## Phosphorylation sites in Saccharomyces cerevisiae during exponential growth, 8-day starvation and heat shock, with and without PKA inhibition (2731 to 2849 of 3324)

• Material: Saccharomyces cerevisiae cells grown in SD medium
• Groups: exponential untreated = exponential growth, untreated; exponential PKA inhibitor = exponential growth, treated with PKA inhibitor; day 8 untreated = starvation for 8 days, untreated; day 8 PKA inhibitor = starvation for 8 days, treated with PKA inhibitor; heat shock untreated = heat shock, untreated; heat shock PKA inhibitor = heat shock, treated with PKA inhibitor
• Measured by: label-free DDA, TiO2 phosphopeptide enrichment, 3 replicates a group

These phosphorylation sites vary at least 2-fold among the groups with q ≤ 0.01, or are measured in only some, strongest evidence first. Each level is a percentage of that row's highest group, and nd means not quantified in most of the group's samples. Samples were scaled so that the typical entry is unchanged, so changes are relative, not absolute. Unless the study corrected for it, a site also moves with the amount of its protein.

| gene name | site | protein id | protein name | exponential untreated | exponential PKA inhibitor | day 8 untreated | day 8 PKA inhibitor | heat shock untreated | heat shock PKA inhibitor |
| --- | --- | --- | --- | --- | --- | --- | --- | --- | --- |
| TCB1 | T1184 | Q12466 | Tricalbin-1 | nd | nd | nd | 100 | 38 | nd |
| YNR034W-A | T97 | Q3E841 | Uncharacterized protein YNR034W-A | nd | nd | 100 | 38 | nd | nd |
| HEH2 | S123 | Q03281 | Inner nuclear membrane protein HEH2 | 96 | 33 | nd | nd | 100 | 56 |
| ARC35 | S324 | P53731 | Actin-related protein 2/3 complex subunit 2 | 45 | 31 | nd | 100 | 34 | 57 |
| CLA4 | S29 | P48562 | Serine/threonine-protein kinase CLA4 | 100 | 72 | nd | nd | nd | 21 |
| SNF1 | T210 | P06782 | Carbon catabolite-derepressing protein kinase | 33 | 100 | nd | 85 | nd | nd |
| YCK1 | S493 | P23291 | Casein kinase I homolog 1 | 100 | 83 | nd | 71 | 36 | 95 |
| SYG1 | S868 | P40528 | Protein SYG1 | 35 | nd | nd | nd | 100 | 65 |
| MSN5 | S835 | P52918 | Protein MSN5 | nd | nd | 100 | 34 | nd | nd |
| PBP1 | S106 | P53297 | PAB1-binding protein 1 | 46 | 67 | 40 | nd | 72 | 100 |
| SEC14 | S302 | P24280 | SEC14 cytosolic factor | 100 | nd | nd | 31 | nd | nd |
| NUT2 | S148 | Q06213 | Mediator of RNA polymerase II transcription subunit 10 | nd | 30 | nd | nd | nd | 100 |
| TAN1 | S72 | P53072 | tRNA acetyltransferase TAN1 | 40 | 26 | nd | nd | 100 | 60 |
| RPA43 | S265 | P46669 | DNA-directed RNA polymerase I subunit RPA43 | 73 | 88 | 100 | nd | 46 | 34 |
| SAM2 | T191 | P19358 | S-adenosylmethionine synthase 2 | nd | nd | 100 | 34 | nd | nd |
| PMD1 | S1642 | P32634 | Negative regulator of sporulation PMD1 | 90 | 57 | nd | 100 | 34 | 34 |
| TOP1 | S76 | P04786 | DNA topoisomerase 1 | 55 | 83 | 33 | 44 | 92 | 100 |
| SSF2 | T15 | Q12153 | Ribosome biogenesis protein SSF2 | nd | nd | 100 | 33 | nd | nd |
| EIS1 | S744 | Q05050 | Eisosome protein 1 | nd | nd | 100 | 39 | nd | nd |
| LRG1 | S15 | P35688 | Rho-GTPase-activating protein LRG1 | 35 | 100 | 41 | nd | 36 | 55 |
| LYP1 | S5 | P32487 | Lysine-specific permease | 100 | nd | nd | 34 | 35 | nd |
| NPR3 | S76 | P38742 | Nitrogen permease regulator 3 | nd | 31 | 100 | 53 | nd | nd |
| AME1 | S41 | P38313 | Inner kinetochore subunit AME1 | 58 | 39 | nd | 22 | 44 | 100 |
| TDH3 | T152 | P00359 | Glyceraldehyde-3-phosphate dehydrogenase 3 | 30 | 30 | 51 | 100 | nd | nd |
| IRE1 | S850 | P32361 | Serine/threonine-protein kinase/endoribonuclease IRE1 | 47 | 35 | 100 | nd | 62 | 71 |
| PTP2 | S430 | P29461 | Tyrosine-protein phosphatase 2 | nd | nd | 36 | 100 | nd | nd |
| ENT1 | S163 | Q12518 | Epsin-1 | 100 | 58 | nd | 34 | 75 | nd |
| STE20 | T512 | Q03497 | Serine/threonine-protein kinase STE20 | 100 | 28 | nd | 29 | 69 | 41 |
| SEC16 | S768 | P48415 | COPII coat assembly protein SEC16 | 34 | 100 | nd | nd | 38 | 20 |
| FTH1 | S452 | P38310 | Iron transporter FTH1 | 32 | nd | 73 | 100 | nd | nd |
| XRS2 | S542 | P33301 | DNA repair protein XRS2 | nd | 36 | nd | 100 | 38 | 39 |
| SKY1 | S410 | Q03656 | Serine/threonine-protein kinase SKY1 | nd | nd | 43 | 100 | nd | nd |
| ASC1 | S166 | P38011 | Small ribosomal subunit protein RACK1 | 99 | 100 | 68 | 43 | 70 | 40 |
| CDC25 | S596 | P04821 | Cell division control protein 25 | 100 | 44 | 37 | nd | nd | nd |
| SIP1 | S209 | P32578 | SNF1 protein kinase subunit beta-1 | 100 | 80 | 40 | nd | 53 | 47 |
| CIP1 | S340 | Q02606 | Cyclin-dependent kinase inhibitor CIP1 | 32 | 100 | nd | nd | 41 | 38 |
| SGV1 | S417 | P23293 | Serine/threonine-protein kinase BUR1 | 32 | 40 | 100 | 94 | 43 | 42 |
| SAP185 | S135 | P40856 | SIT4-associating protein SAP185 | nd | nd | 39 | 100 | 34 | nd |
| DAK1 | S365 | P54838 | Dihydroxyacetone kinase 1 | 23 | 27 | 100 | 43 | nd | nd |
| SEC31 | T1050 | P38968 | Protein transport protein SEC31 | 27 | 58 | 100 | 30 | 49 | nd |
| CLA4 | S367 and/or S370 | P48562 | Serine/threonine-protein kinase CLA4 | 45 | 28 | nd | nd | 91 | 100 |
| GRE1 | S153 | Q08969 | Protein GRE1 | nd | nd | 21 | 100 | nd | nd |
| TRZ1 | S824 | P36159 | Ribonuclease Z | nd | 32 | nd | nd | 83 | 100 |
| SKY1 | S58 | Q03656 | Serine/threonine-protein kinase SKY1 | nd | nd | 100 | 37 | nd | nd |
| SAP1 | S132 | P39955 | Protein SAP1 | nd | nd | nd | 100 | 32 | nd |
| KEL1 | S503 | P38853 | Kelch repeat-containing protein 1 | 100 | nd | 48 | 91 | 36 | 62 |
| YFR016C | S749 | P43597 | Uncharacterized protein YFR016C | 48 | 69 | nd | 100 | 72 | 32 |
| ENT2 | T470 | Q05785 | Epsin-2 | 39 | 69 | 58 | 100 | 37 | 40 |
| SLA1 | T993 | P32790 | Actin cytoskeleton-regulatory complex protein SLA1 | 53 | 48 | 100 | 60 | 34 | 34 |
| SSA4 | T36 | P22202 | Heat shock protein SSA4 | nd | nd | 34 | 100 | nd | nd |
| MSO1 | S133 | P53604 | Protein MSO1 | nd | nd | 100 | 80 | 35 | nd |
| BOI2 | S519 | P39969 | BEM1-interacting protein 2 | 100 | 89 | 44 | 78 | 71 | 54 |
| IST2 | S621 | P38250 | Increased sodium tolerance protein 2 | 38 | nd | 52 | 100 | 55 | 42 |
| CSF1 | S2882 | Q12150 | Protein CSF1 | 76 | 100 | 68 | 34 | nd | nd |
| DSF2 | S391 and/or S395 | P38213 | Protein DSF2 | 58 | 34 | nd | nd | 100 | 39 |
| YMR196W | S1019 | Q04336 | Uncharacterized protein YMR196W | 46 | 20 | nd | nd | 14 | 100 |
| UBP6 | S470 | P43593 | Ubiquitin carboxyl-terminal hydrolase 6 | nd | 32 | 45 | nd | 83 | 100 |
| NIS1 | S300 | P53939 | Protein NIS1 | 100 | 54 | nd | nd | 41 | 34 |
| CSA1 | S158 | Q06616 | CDC5 pindle pole body anchor protein 1 | 76 | 52 | nd | 39 | 100 | 85 |
| GAC1 | S424 | P28006 | Serine/threonine-protein phosphatase 1 regulatory subunit GAC1 | nd | nd | 34 | 100 | nd | nd |
| SEG2 | S137 | P34250 | Eisosome protein SEG2 | 78 | 100 | nd | nd | 37 | nd |
| ECM3 | S278 | Q99252 | Protein ECM3 | 100 | 75 | 86 | nd | 56 | 38 |
| YOL075C | S985 | Q08234 | Uncharacterized ABC transporter ATP-binding protein/permease YOL075C | 96 | 100 | nd | nd | 53 | 39 |
| RCR2 | S196 | Q03446 | Protein RCR2 | 30 | 57 | nd | nd | nd | 100 |
| FIP1 | S27 | P45976 | Pre-mRNA polyadenylation factor FIP1 | nd | nd | 88 | 100 | 42 | nd |
| TPS3 | S204 | P38426 | Trehalose synthase complex regulatory subunit TPS3 | 37 | 93 | 41 | 40 | 51 | 100 |
| ASH1 | S56 | P34233 | Transcriptional regulatory protein ASH1 | 100 | 84 | 33 | nd | 52 | 59 |
| CUB1 | S75 | Q08977 | Cu(2+) suppressing and bleomycin sensitive protein 1 | nd | nd | 100 | 47 | nd | nd |
| NOG2 | S85 | P53742 | Nucleolar GTP-binding protein 2 | 65 | 44 | 100 | nd | nd | nd |
| MSG5 | T178 | P38590 | Tyrosine-protein phosphatase MSG5 | nd | 100 | nd | nd | 33 | nd |
| SWH1 | S678 | P35845 | Oxysterol-binding protein homolog 1 | 41 | 51 | 44 | 39 | 100 | 40 |
| SGT1 | S385 | Q08446 | Protein SGT1 | nd | nd | 37 | 100 | nd | nd |
| MLP1 | S1733 | Q02455 | Protein MLP1 | 75 | 69 | nd | nd | 100 | 33 |
| UFD1 | S354 | P53044 | Ubiquitin fusion degradation protein 1 | 76 | 93 | 33 | 100 | 37 | 67 |
| SEG1 | S645 | Q04279 | Eisosome protein SEG1 | 100 | 58 | 93 | 46 | 33 | 71 |
| DED1 | S55 | P06634 | ATP-dependent RNA helicase DED1 | nd | nd | 48 | nd | 100 | 36 |
| BUG1 | S87 | Q12191 | Binder of USO1 and GRH1 protein 1 | 36 | 53 | 100 | 50 | 56 | 60 |
| STE20 | S517 | Q03497 | Serine/threonine-protein kinase STE20 | 100 | 28 | nd | 28 | nd | 41 |
| YTA6 | T424 | P40328 | Probable 26S proteasome subunit YTA6 | 53 | 34 | nd | nd | 72 | 100 |
| STE2 | T382 | D6VTK4 | Pheromone alpha factor receptor | 100 | 75 | nd | nd | 88 | 33 |
| SMA1 | S92 and/or S93 and/or T94 | Q02651 | Spore membrane assembly protein 1 | nd | nd | 33 | 100 | nd | nd |
| RAD9 | S1136 | P14737 | DNA repair protein RAD9 | 100 | 86 | nd | nd | 35 | 49 |
| UAF30 | S220 | Q08747 | Upstream activation factor subunit UAF30 | 94 | 31 | nd | nd | 100 | 54 |
| NUM1 | S2220 and/or S2221 | Q00402 | Nuclear migration protein NUM1 | 37 | 24 | 100 | nd | nd | nd |
| NEO1 | S102 | P40527 | Phospholipid-transporting ATPase NEO1 | 74 | nd | 30 | 100 | nd | nd |
| TY1B-PL | S1105 | Q12414 | Transposon Ty1-PL Gag-Pol polyprotein | 36 | 57 | nd | nd | 100 | 74 |
| DNF2 | S392 | Q12675 | Phospholipid-transporting ATPase DNF2 | 40 | 87 | nd | nd | 100 | nd |
| PMD1 | S1641 | P32634 | Negative regulator of sporulation PMD1 | 100 | nd | nd | nd | 34 | nd |
| SKG1 | S280 | P36169 | Suppressor of lethality of KEX2 GAS1 double null mutant protein 1 | 100 | 42 | nd | nd | 66 | nd |
| GAT1 | S288 | P43574 | Transcriptional regulatory protein GAT1 | 100 | 39 | 69 | 41 | nd | nd |
| AHA1 | S173 | Q12449 | Hsp90 co-chaperone AHA1 | nd | nd | 45 | 100 | nd | nd |
| NVJ2 | S622 | Q06833 | Nucleus-vacuole junction protein 2 | 100 | 94 | 47 | 44 | 90 | 50 |
| SEC16 | S358 | P48415 | COPII coat assembly protein SEC16 | nd | nd | 100 | 69 | nd | 34 |
| SIN3 | T304 | P22579 | Transcriptional regulatory protein SIN3 | 45 | 100 | nd | nd | 57 | 38 |
| RPH1 | S689 | P39956 | DNA damage-responsive transcriptional repressor RPH1 | 41 | 100 | 91 | nd | nd | nd |
| CCC1 | S53 | P47818 | Protein CCC1 | 20 | 80 | nd | nd | 97 | 100 |
| BUD3 | S789 | P25558 | Bud site selection protein 3 | 90 | 100 | nd | nd | 86 | 38 |
| MSI1 | S13 | P13712 | Histone-binding protein MSI1 | nd | nd | 39 | 100 | nd | nd |
| SET5 | S458 | P38890 | Histone-lysine N-methyltransferase SET5 | nd | nd | 100 | 32 | 19 | 26 |
| ROM1 | S154 | P53046 | RHO1 GDP-GTP exchange protein 1 | nd | nd | 100 | 47 | nd | nd |
| MDS3 | S781 | P53094 | Negative regulator of sporulation MDS3 | 48 | nd | 95 | 100 | 39 | nd |
| MLF3 | S293 | P32047 | Protein MLF3 | 100 | 99 | nd | nd | 40 | 44 |
| RPS21B | S84 | Q3E754 | Small ribosomal subunit protein eS21B | 37 | 42 | 100 | 73 | 58 | 36 |
| PBI2 | T2 | P0CT04 | Protease B inhibitor 2 | nd | nd | 37 | 100 | nd | nd |
| TCO89 | S290 | Q08921 | Target of rapamycin complex 1 subunit TCO89 | 46 | 65 | 50 | 40 | 100 | 85 |
| RRT14 | S44 | P40470 | Regulator of rDNA transcription protein 14 | nd | nd | 100 | 41 | nd | nd |
| LTE1 | S948 | P07866 | Guanine nucleotide exchange factor LTE1 | 89 | 100 | nd | nd | nd | 39 |
| DAL81 | S863 | P21657 | Transcriptional activator protein DAL81 | 100 | 53 | nd | nd | 49 | 97 |
| LDB17 | S466 | Q12342 | Protein LDB17 | 77 | 100 | 36 | nd | 81 | 78 |
| PAI3 | S48 | P01094 | Protease A inhibitor 3 | nd | nd | 39 | 100 | nd | nd |
| FYV8 | S238 | P46949 | Protein FYV8 | 21 | nd | 45 | 100 | nd | nd |
| ESC1 | S911 | Q03661 | Silent chromatin protein ESC1 | 45 | 34 | nd | nd | 41 | 100 |
| SAC3 | S600 | P46674 | Nuclear mRNA export protein SAC3 | 100 | 75 | nd | 37 | 60 | nd |
| UTP14 | S151 | Q04500 | U3 small nucleolar RNA-associated protein 14 | 100 | 71 | nd | 35 | 89 | 95 |
| NUP2 | T392 | P32499 | Nucleoporin NUP2 | 45 | 42 | nd | 100 | 60 | 50 |
| NSG2 | S63 | P53898 | Protein NSG2 | 40 | nd | 49 | 100 | 24 | 29 |
| YOR1 | S10 | P53049 | Oligomycin resistance ATP-dependent permease YOR1 | 44 | 88 | nd | nd | 40 | 100 |
| SKT5 | S32 | P34226 | Chitin synthase regulator SKT5 | 97 | 94 | nd | 37 | 93 | 100 |
| ATG4 | S488 | P53867 | Cysteine protease ATG4 | 41 | 90 | 70 | 99 | 46 | 100 |